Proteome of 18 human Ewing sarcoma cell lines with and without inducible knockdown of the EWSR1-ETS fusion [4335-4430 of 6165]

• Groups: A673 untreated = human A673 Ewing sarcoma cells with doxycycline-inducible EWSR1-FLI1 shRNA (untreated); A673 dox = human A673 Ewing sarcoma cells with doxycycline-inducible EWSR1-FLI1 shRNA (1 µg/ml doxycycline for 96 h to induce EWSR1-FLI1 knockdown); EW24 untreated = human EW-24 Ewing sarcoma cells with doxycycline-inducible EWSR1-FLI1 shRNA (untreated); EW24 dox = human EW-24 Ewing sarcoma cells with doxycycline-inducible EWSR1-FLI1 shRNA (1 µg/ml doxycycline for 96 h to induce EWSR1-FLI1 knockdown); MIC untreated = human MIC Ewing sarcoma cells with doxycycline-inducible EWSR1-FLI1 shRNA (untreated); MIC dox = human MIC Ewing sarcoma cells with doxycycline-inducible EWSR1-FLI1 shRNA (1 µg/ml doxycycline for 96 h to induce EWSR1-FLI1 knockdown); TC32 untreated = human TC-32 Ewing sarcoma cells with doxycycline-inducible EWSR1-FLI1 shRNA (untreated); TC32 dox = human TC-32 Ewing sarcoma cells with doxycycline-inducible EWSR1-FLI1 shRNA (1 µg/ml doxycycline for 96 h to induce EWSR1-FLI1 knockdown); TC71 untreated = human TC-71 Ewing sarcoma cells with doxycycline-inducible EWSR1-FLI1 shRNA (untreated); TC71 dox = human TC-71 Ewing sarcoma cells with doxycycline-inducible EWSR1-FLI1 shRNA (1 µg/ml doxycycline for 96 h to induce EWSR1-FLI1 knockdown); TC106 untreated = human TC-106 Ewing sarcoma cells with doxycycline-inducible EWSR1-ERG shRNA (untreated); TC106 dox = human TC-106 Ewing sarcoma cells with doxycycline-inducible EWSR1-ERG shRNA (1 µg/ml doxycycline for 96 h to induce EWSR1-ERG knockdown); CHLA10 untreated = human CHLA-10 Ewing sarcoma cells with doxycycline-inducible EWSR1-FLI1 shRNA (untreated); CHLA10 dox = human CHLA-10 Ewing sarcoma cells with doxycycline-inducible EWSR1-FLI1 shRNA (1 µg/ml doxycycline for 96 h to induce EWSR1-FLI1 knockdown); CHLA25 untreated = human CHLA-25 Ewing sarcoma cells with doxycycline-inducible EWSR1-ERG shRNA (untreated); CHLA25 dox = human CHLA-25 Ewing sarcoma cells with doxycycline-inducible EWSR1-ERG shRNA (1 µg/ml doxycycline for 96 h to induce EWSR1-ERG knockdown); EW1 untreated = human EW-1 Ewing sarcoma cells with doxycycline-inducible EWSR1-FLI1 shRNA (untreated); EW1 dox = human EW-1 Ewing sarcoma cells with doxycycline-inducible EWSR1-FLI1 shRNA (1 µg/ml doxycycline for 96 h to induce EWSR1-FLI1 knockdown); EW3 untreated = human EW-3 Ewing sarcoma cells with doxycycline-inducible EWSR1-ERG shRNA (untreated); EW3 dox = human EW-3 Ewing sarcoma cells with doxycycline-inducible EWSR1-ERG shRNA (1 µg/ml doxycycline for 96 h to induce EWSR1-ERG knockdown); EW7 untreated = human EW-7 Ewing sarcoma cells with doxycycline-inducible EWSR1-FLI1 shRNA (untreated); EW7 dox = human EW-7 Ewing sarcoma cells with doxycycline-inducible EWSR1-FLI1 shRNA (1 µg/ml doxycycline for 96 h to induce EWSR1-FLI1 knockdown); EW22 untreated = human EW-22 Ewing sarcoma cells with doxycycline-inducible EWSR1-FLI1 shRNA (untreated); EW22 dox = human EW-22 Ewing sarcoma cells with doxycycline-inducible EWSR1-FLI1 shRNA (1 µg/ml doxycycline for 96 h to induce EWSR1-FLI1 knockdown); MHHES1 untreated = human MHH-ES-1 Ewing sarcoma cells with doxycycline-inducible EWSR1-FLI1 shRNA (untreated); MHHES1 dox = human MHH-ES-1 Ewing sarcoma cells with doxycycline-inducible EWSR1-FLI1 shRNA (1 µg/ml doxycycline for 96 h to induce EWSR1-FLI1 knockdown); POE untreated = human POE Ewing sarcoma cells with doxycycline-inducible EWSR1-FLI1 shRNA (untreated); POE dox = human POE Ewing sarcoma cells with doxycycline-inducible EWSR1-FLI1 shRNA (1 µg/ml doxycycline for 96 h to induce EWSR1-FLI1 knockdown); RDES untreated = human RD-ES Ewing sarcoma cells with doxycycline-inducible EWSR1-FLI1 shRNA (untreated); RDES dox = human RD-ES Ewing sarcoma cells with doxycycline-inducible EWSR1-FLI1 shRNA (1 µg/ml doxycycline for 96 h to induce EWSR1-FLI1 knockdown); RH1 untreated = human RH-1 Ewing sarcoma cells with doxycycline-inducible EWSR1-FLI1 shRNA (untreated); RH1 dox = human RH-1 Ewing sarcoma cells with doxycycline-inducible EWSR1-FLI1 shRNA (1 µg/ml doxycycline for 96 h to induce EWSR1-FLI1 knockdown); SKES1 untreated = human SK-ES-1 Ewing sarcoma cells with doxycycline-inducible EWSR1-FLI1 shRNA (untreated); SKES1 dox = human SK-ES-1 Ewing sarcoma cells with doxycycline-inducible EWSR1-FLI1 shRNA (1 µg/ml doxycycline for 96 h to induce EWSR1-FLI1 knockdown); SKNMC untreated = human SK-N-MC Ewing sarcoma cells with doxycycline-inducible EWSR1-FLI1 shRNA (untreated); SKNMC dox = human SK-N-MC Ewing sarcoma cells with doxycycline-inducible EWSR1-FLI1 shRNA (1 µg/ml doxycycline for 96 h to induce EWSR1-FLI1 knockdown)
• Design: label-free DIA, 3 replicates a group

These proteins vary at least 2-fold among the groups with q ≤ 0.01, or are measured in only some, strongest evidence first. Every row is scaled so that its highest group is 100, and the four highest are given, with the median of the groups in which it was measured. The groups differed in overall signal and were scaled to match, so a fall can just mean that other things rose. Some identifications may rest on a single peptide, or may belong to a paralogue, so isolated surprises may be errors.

{"Gene": "DHX33", "Levels": "EW1 untreated (100), TC71 untreated (93), EW1 dox (77), TC71 dox (65), median of 12 (53)"}
{"Gene": "RPE65", "Levels": "A673 dox (100), CHLA25 dox (86), CHLA25 untreated (82), EW22 dox (81), median of 32 (53)"}
{"Gene": "EP400", "Levels": "TC71 dox (100), EW7 dox (100), EW3 untreated (75), EW3 dox (59), median of 20 (32)"}
{"Gene": "MED27", "Levels": "SKES1 dox (100), EW1 untreated (91), EW1 dox (89), SKES1 untreated (82), median of 20 (31)"}
{"Gene": "RCC1", "Levels": "RDES dox (100), MHHES1 untreated (97), RDES untreated (91), EW1 untreated (90), median of 36 (52)"}
{"Gene": "OSBP2", "Levels": "EW3 dox (100), TC106 dox (84), CHLA25 untreated (82), EW3 untreated (82), median of 36 (51)"}
{"Gene": "CBR4", "Levels": "EW7 dox (100), EW7 untreated (85), EW1 dox (84), TC106 untreated (81), median of 32 (39)"}
{"Gene": "NDUFB4", "Levels": "CHLA10 untreated (100), CHLA10 dox (81), TC71 dox (74), RH1 dox (73), median of 34 (51)"}
{"Gene": "CRNKL1", "Levels": "MIC untreated (100), EW7 untreated (99), MIC dox (90), EW7 dox (87), median of 36 (70)"}
{"Gene": "YWHAB", "Levels": "MIC dox (100), RDES dox (95), EW24 dox (91), MIC untreated (87), median of 36 (55)"}
{"Gene": "AP2B1", "Levels": "TC32 dox (100), TC32 untreated (96), EW24 untreated (88), EW3 untreated (86), median of 34 (69)"}
{"Gene": "RAB11FIP1", "Levels": "POE untreated (100), MHHES1 untreated (90), POE dox (89), EW22 dox (84), median of 36 (46)"}
{"Gene": "GTF2B", "Levels": "RDES untreated (100), RDES dox (99), SKNMC untreated (96), SKES1 untreated (93), median of 36 (68)"}
{"Gene": "STXBP1", "Levels": "RH1 dox (100), TC71 untreated (93), RH1 untreated (92), TC32 dox (88), median of 36 (67)"}
{"Gene": "U2AF2", "Levels": "CHLA10 dox (100), CHLA10 untreated (82), TC106 dox (73), SKES1 dox (70), median of 36 (61)"}
{"Gene": "GMNN", "Levels": "TC106 untreated (100), TC106 dox (75), SKNMC untreated (64), SKNMC dox (58), median of 28 (30)"}
{"Gene": "TCF25", "Levels": "SKNMC untreated (100), MHHES1 untreated (85), CHLA25 untreated (78), TC106 dox (78), median of 36 (45)"}
{"Gene": "XRN2", "Levels": "MIC untreated (100), MIC dox (96), EW1 dox (88), TC71 untreated (85), median of 36 (65)"}
{"Gene": "SUPT4H1", "Levels": "TC106 untreated (100), TC106 dox (97), RH1 untreated (80), RH1 dox (64), median of 36 (41)"}
{"Gene": "CNOT1", "Levels": "EW24 untreated (100), EW7 dox (98), EW24 dox (98), EW7 untreated (98), median of 36 (68)"}
{"Gene": "KYNU", "Levels": "TC71 dox (100), CHLA25 untreated (89), TC32 dox (87), EW7 dox (85), median of 18 (51)"}
{"Gene": "KPNA4", "Levels": "TC71 dox (100), RDES dox (100), EW22 untreated (95), TC71 untreated (92), median of 36 (61)"}
{"Gene": "RTKN", "Levels": "EW7 dox (100), A673 dox (90), EW3 dox (80), EW7 untreated (56), median of 18 (43)"}
{"Gene": "DSP", "Levels": "EW24 dox (100), TC106 dox (94), MIC dox (90), EW24 untreated (87), median of 32 (46)"}
{"Gene": "AKT2", "Levels": "SKNMC dox (100), SKNMC untreated (87), EW7 untreated (63), EW7 dox (61), median of 16 (43)"}
{"Gene": "TUBGCP2", "Levels": "TC32 untreated (100), TC32 dox (98), EW7 untreated (98), TC71 untreated (94), median of 36 (64)"}
{"Gene": "PHPT1", "Levels": "TC106 dox (100), MIC untreated (89), MHHES1 dox (82), POE untreated (80), median of 26 (49)"}
{"Gene": "MEX3D", "Levels": "CHLA10 untreated (100), CHLA10 dox (92), POE untreated (69), POE dox (63), median of 6 (63)"}
{"Gene": "RPL5", "Levels": "TC71 untreated (100), EW22 untreated (90), RDES untreated (90), TC32 untreated (83), median of 36 (66)"}
{"Gene": "CCDC134", "Levels": "EW22 dox (100), EW22 untreated (64), MHHES1 untreated (41), RH1 dox (29), median of 12 (23)"}
{"Gene": "ZC3HC1", "Levels": "CHLA10 dox (100), CHLA10 untreated (96), EW24 untreated (89), EW24 dox (87), median of 36 (62)"}
{"Gene": "KRTDAP", "Levels": "TC106 dox (100), CHLA25 untreated (25), TC106 untreated (19), CHLA25 dox (12), median of 8 (12)"}
{"Gene": "PCYT1A", "Levels": "TC106 dox (100), EW22 untreated (88), EW1 untreated (86), EW22 dox (81), median of 36 (43)"}
{"Gene": "KIT", "Levels": "CHLA25 untreated (100), CHLA25 dox (62), EW3 untreated (57), EW22 untreated (54), median of 20 (31)"}
{"Gene": "DEF6", "Levels": "CHLA25 dox (100), EW3 dox (88), MIC untreated (86), EW24 dox (83), median of 20 (61)"}
{"Gene": "CDK5RAP3", "Levels": "MHHES1 dox (100), EW22 dox (91), SKES1 dox (87), EW22 untreated (86), median of 36 (65)"}
{"Gene": "DSN1", "Levels": "EW22 dox (100), EW22 untreated (92), A673 dox (74), EW7 dox (71), median of 22 (33)"}
{"Gene": "EFTUD2", "Levels": "SKES1 untreated (100), EW24 untreated (99), SKES1 dox (94), EW24 dox (94), median of 36 (67)"}
{"Gene": "GSPT2", "Levels": "SKNMC untreated (100), CHLA10 dox (92), RH1 untreated (88), RH1 dox (87), median of 36 (62)"}
{"Gene": "WASHC2C", "Levels": "TC106 dox (100), TC106 untreated (93), CHLA25 dox (90), CHLA25 untreated (85), median of 30 (33)"}
{"Gene": "GLYR1", "Levels": "MHHES1 dox (100), EW7 untreated (98), MHHES1 untreated (82), EW7 dox (81), median of 36 (48)"}
{"Gene": "RPL10", "Levels": "TC71 untreated (100), TC32 untreated (90), RH1 untreated (90), RDES untreated (88), median of 36 (72)"}
{"Gene": "EIF4A3", "Levels": "MIC untreated (100), MIC dox (90), SKES1 untreated (86), SKES1 dox (82), median of 36 (57)"}
{"Gene": "MSH3", "Levels": "SKNMC dox (100), EW22 dox (81), EW1 untreated (70), EW1 dox (67), median of 26 (38)"}
{"Gene": "SEPTIN7", "Levels": "CHLA10 dox (100), EW3 dox (88), CHLA10 untreated (82), MHHES1 dox (79), median of 36 (56)"}
{"Gene": "SETD2", "Levels": "TC106 dox (100), TC106 untreated (89), EW3 dox (83), A673 dox (81), median of 36 (53)"}
{"Gene": "RBM26", "Levels": "TC71 untreated (100), CHLA10 untreated (93), CHLA10 dox (92), TC106 untreated (89), median of 36 (58)"}
{"Gene": "KCTD15", "Levels": "RH1 untreated (100), RH1 dox (85), POE untreated (64), POE dox (57), median of 10 (39)"}
{"Gene": "PRMT5", "Levels": "TC106 dox (100), TC106 untreated (94), TC71 untreated (86), A673 untreated (84), median of 36 (63)"}
{"Gene": "GNG2", "Levels": "CHLA10 dox (100), EW3 dox (85), CHLA10 untreated (57), EW3 untreated (38), median of 6 (38)"}
{"Gene": "CHMP1B", "Levels": "TC106 untreated (100), EW3 dox (62), CHLA25 dox (60), MIC untreated (53), median of 34 (23)"}
{"Gene": "CASTOR2", "Levels": "CHLA10 dox (100), CHLA10 untreated (59), EW7 dox (39), EW22 dox (31), median of 10 (26)"}
{"Gene": "MAP2", "Levels": "TC32 dox (100), TC32 untreated (66), EW22 dox (46), TC106 dox (38), median of 10 (27)"}
{"Gene": "IL1RL1", "Levels": "MHHES1 untreated (100), SKES1 dox (99), RDES dox (98), MHHES1 dox (96), median of 34 (30)"}
{"Gene": "EXOSC4", "Levels": "TC71 untreated (100), TC71 dox (98), SKES1 untreated (88), TC32 dox (84), median of 36 (62)"}
{"Gene": "XRCC4", "Levels": "SKES1 dox (100), EW1 dox (91), EW1 untreated (89), SKNMC untreated (89), median of 22 (76)"}
{"Gene": "UQCR11", "Levels": "EW3 dox (100), EW3 untreated (97), RH1 dox (92), RH1 untreated (82), median of 22 (56)"}
{"Gene": "CAB39L", "Levels": "SKES1 untreated (100), POE untreated (96), POE dox (57), SKES1 dox (39), median of 6 (39)"}
{"Gene": "NLRX1", "Levels": "CHLA10 untreated (100), CHLA10 dox (83), MHHES1 dox (10), MHHES1 untreated (4)"}
{"Gene": "L3MBTL2", "Levels": "RH1 untreated (100), RH1 dox (90), A673 untreated (41), A673 dox (36), median of 6 (36)"}
{"Gene": "ENO3", "Levels": "SKNMC untreated (100), SKNMC dox (90), MHHES1 dox (70), SKES1 untreated (57), median of 22 (33)"}
{"Gene": "PPP3R1", "Levels": "TC106 dox (100), TC106 untreated (67), EW7 dox (64), EW7 untreated (61), median of 36 (42)"}
{"Gene": "PPP1CA", "Levels": "RDES dox (100), MHHES1 dox (79), EW22 dox (73), RDES untreated (73), median of 36 (55)"}
{"Gene": "RPL11", "Levels": "TC32 untreated (100), TC71 untreated (93), EW1 untreated (92), RDES untreated (90), median of 36 (65)"}
{"Gene": "UQCRB", "Levels": "TC106 untreated (100), EW3 dox (95), EW3 untreated (90), TC106 dox (82), median of 36 (49)"}
{"Gene": "CMTM6", "Levels": "A673 untreated (100), A673 dox (76), RH1 untreated (50), RH1 dox (49), median of 10 (23)"}
{"Gene": "EIF2S2", "Levels": "EW1 untreated (100), TC71 untreated (97), RH1 untreated (94), RDES dox (93), median of 36 (60)"}
{"Gene": "POLE", "Levels": "MIC dox (100), MIC untreated (85), SKES1 untreated (85), TC71 untreated (81), median of 28 (65)"}
{"Gene": "ILKAP", "Levels": "EW1 dox (100), EW1 untreated (96), CHLA10 dox (80), CHLA10 untreated (73), median of 36 (61)"}
{"Gene": "R3HDM1", "Levels": "EW1 untreated (100), EW1 dox (89), EW22 untreated (79), EW22 dox (78), median of 32 (40)"}
{"Gene": "RANBP2", "Levels": "RH1 untreated (100), EW1 untreated (96), RH1 dox (86), TC71 untreated (86), median of 36 (42)"}
{"Gene": "CCNK", "Levels": "EW24 dox (100), EW24 untreated (96), MIC untreated (90), MIC dox (87), median of 36 (59)"}
{"Gene": "TMEM192", "Levels": "EW1 dox (100), SKNMC dox (99), SKNMC untreated (95), EW1 untreated (87), median of 34 (65)"}
{"Gene": "KATNAL2", "Levels": "A673 dox (100), A673 untreated (97), RDES dox (89), RDES untreated (86), median of 36 (50)"}
{"Gene": "HNRNPLL", "Levels": "EW7 dox (100), EW7 untreated (98), EW3 dox (98), MHHES1 dox (97), median of 36 (66)"}
{"Gene": "FBXO22", "Levels": "TC71 untreated (100), EW1 untreated (99), EW1 dox (96), RDES untreated (96), median of 36 (76)"}
{"Gene": "PPHLN1", "Levels": "A673 untreated (100), MHHES1 untreated (96), EW1 untreated (94), A673 dox (88), median of 36 (68)"}
{"Gene": "PSMC6", "Levels": "TC106 dox (100), TC106 untreated (90), RDES dox (88), A673 untreated (81), median of 36 (64)"}
{"Gene": "ARPC4", "Levels": "RDES dox (100), RDES untreated (98), MIC dox (90), MIC untreated (84), median of 36 (64)"}
{"Gene": "CIBAR1", "Levels": "TC71 untreated (100), TC71 dox (75), A673 dox (10), A673 untreated (7)"}
{"Gene": "RPL37", "Levels": "TC71 untreated (100), TC32 untreated (91), TC71 dox (88), TC32 dox (85), median of 36 (65)"}
{"Gene": "VTA1", "Levels": "CHLA25 untreated (100), EW22 dox (89), EW22 untreated (89), CHLA25 dox (82), median of 36 (65)"}
{"Gene": "RASAL2", "Levels": "EW22 dox (100), POE dox (98), EW22 untreated (85), SKES1 untreated (83), median of 14 (39)"}
{"Gene": "CEPT1", "Levels": "MHHES1 dox (100), CHLA10 dox (91), CHLA10 untreated (82), MHHES1 untreated (82), median of 36 (52)"}
{"Gene": "RAN", "Levels": "EW24 untreated (100), EW1 untreated (97), POE untreated (91), EW24 dox (89), median of 36 (66)"}
{"Gene": "THOC6", "Levels": "MIC untreated (100), MIC dox (94), CHLA25 dox (81), CHLA25 untreated (72), median of 36 (58)"}
{"Gene": "LYN", "Levels": "TC71 dox (100), TC71 untreated (100), EW1 untreated (11), EW1 dox (10), median of 8 (7)"}
{"Gene": "SMC6", "Levels": "MIC untreated (100), MIC dox (97), EW3 dox (78), EW3 untreated (68), median of 18 (45)"}
{"Gene": "REL", "Levels": "MHHES1 untreated (100), MHHES1 dox (92), MIC dox (37), MIC untreated (35), median of 6 (35)"}
{"Gene": "RPS29", "Levels": "TC32 untreated (100), TC32 dox (95), RDES untreated (84), SKNMC untreated (82), median of 36 (57)"}
{"Gene": "DDB1", "Levels": "TC106 untreated (100), MIC dox (91), TC106 dox (90), MIC untreated (86), median of 36 (70)"}
{"Gene": "ARID4B", "Levels": "RH1 dox (100), RH1 untreated (94), MHHES1 untreated (82), MHHES1 dox (69), median of 14 (49)"}
{"Gene": "RASSF5", "Levels": "CHLA25 untreated (100), TC71 dox (98), CHLA25 dox (89), TC106 dox (75), median of 16 (37)"}
{"Gene": "BCAM", "Levels": "EW22 dox (100), EW22 untreated (89), SKNMC dox (18), SKNMC untreated (10)"}
{"Gene": "CBX8", "Levels": "MIC untreated (100), MIC dox (91), POE dox (91), EW24 untreated (83), median of 34 (43)"}
{"Gene": "GSPT1", "Levels": "RDES untreated (100), RDES dox (86), SKNMC untreated (80), A673 untreated (76), median of 36 (61)"}